# Liver sphingolipids in Ldlr-/- mice fed cis or trans unsaturated high-fat diets with or without myriocin

Male and female Ldlr-deficient mice, which are prone to atherosclerosis, were fed 60% fat diets for 16 weeks from 4–5 weeks of age. The trans diet was made from partially hydrogenated vegetable shortening, and the cis diet from lard and olive oil. Half of each diet group also received myriocin mixed into the food at 2.2 mg per kg of diet. Myriocin inhibits serine palmitoyltransferase, the first and rate-limiting enzyme of sphingolipid synthesis, which normally joins serine to palmitoyl-CoA but can use alanine to make 1-deoxysphingolipids. Livers were taken after a 6-hour fast and their sphingolipids measured by targeted LC-MS/MS.

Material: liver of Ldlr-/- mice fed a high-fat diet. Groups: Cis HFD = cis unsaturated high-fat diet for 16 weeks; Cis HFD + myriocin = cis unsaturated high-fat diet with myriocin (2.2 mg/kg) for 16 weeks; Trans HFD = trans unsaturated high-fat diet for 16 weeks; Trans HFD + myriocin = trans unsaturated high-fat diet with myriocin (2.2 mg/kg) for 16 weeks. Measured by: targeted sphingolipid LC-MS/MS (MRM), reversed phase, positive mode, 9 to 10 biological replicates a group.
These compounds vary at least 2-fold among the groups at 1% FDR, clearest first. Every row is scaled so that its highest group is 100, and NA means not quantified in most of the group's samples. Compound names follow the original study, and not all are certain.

SM 34:3;O2: Cis HFD = 5, Cis HFD + myriocin = 4, Trans HFD = 45, Trans HFD + myriocin = 100; SM 36:3;O2: Cis HFD = 7, Cis HFD + myriocin = 8, Trans HFD = 46, Trans HFD + myriocin = 100; SM 36:4;O2: Cis HFD = 8, Cis HFD + myriocin = 9, Trans HFD = 35, Trans HFD + myriocin = 100; Cer 18:0;O/22:1: Cis HFD = 25, Cis HFD + myriocin = 8, Trans HFD = 100, Trans HFD + myriocin = 23; HexCer 18:1;O2/22:1: Cis HFD = 16, Cis HFD + myriocin = 8, Trans HFD = 100, Trans HFD + myriocin = 95; Cer 18:1;O2/22:1: Cis HFD = 34, Cis HFD + myriocin = 16, Trans HFD = 100, Trans HFD + myriocin = 64; Cer 18:0;O/22:0: Cis HFD = 66, Cis HFD + myriocin = 22, Trans HFD = 100, Trans HFD + myriocin = 18; SM 36:2;O2: Cis HFD = 16, Cis HFD + myriocin = 25, Trans HFD = 63, Trans HFD + myriocin = 100; SM 36:1;O2: Cis HFD = 53, Cis HFD + myriocin = 100, Trans HFD = 16, Trans HFD + myriocin = 15; Cer 18:0;O/23:0: Cis HFD = 64, Cis HFD + myriocin = 19, Trans HFD = 100, Trans HFD + myriocin = 16; SM 32:3;O2: Cis HFD = 18, Cis HFD + myriocin = 22, Trans HFD = 59, Trans HFD + myriocin = 100; SM 38:2;O2: Cis HFD = 26, Cis HFD + myriocin = 28, Trans HFD = 87, Trans HFD + myriocin = 100; Cer 18:0;O/24:1: Cis HFD = 84, Cis HFD + myriocin = 30, Trans HFD = 100, Trans HFD + myriocin = 21; Cer 18:0;O/20:0: Cis HFD = 92, Cis HFD + myriocin = 40, Trans HFD = 100, Trans HFD + myriocin = 32; SM 32:2;O2: Cis HFD = 26, Cis HFD + myriocin = 32, Trans HFD = 55, Trans HFD + myriocin = 100; Cer 18:0;O/24:0: Cis HFD = 60, Cis HFD + myriocin = 26, Trans HFD = 100, Trans HFD + myriocin = 22; Cer 18:0;O/18:0: Cis HFD = 100, Cis HFD + myriocin = 40, Trans HFD = 77, Trans HFD + myriocin = 18; Cer 18:0;O2/23:0: Cis HFD = 100, Cis HFD + myriocin = 29, Trans HFD = 82, Trans HFD + myriocin = 32; SM 42:3;O2: Cis HFD = 35, Cis HFD + myriocin = 56, Trans HFD = 68, Trans HFD + myriocin = 100; Cer 18:0;O2/20:1: Cis HFD = 57, Cis HFD + myriocin = 28, Trans HFD = 100, Trans HFD + myriocin = 74; SM 34:2;O2: Cis HFD = 38, Cis HFD + myriocin = 53, Trans HFD = 60, Trans HFD + myriocin = 100; Cer 18:1;O2/16:0: Cis HFD = 100, Cis HFD + myriocin = 82, Trans HFD = 60, Trans HFD + myriocin = 28.
SM 34:1;O2: Cis HFD = 87, Cis HFD + myriocin = 100, Trans HFD = 64, Trans HFD + myriocin = 43; LacCer 18:1;O2/18:0: Cis HFD = 100, Cis HFD + myriocin = 92, Trans HFD = 52, Trans HFD + myriocin = 50.

Most of the 1-deoxydihydroceramides (Cer 18:0;O species) are highest on the trans diet alone, for example Cer 18:0;O/22:0 and Cer 18:0;O/24:0, while Cer 18:0;O/18:0 is highest on the cis diet alone. Adding myriocin lowers them several-fold on both diets, in line with blockade of serine palmitoyltransferase. Several sphingomyelins with three or four double bonds (SM 34:3, 36:3 and 36:4) instead peak in the trans diet plus myriocin group, and the groups mix male and female mice.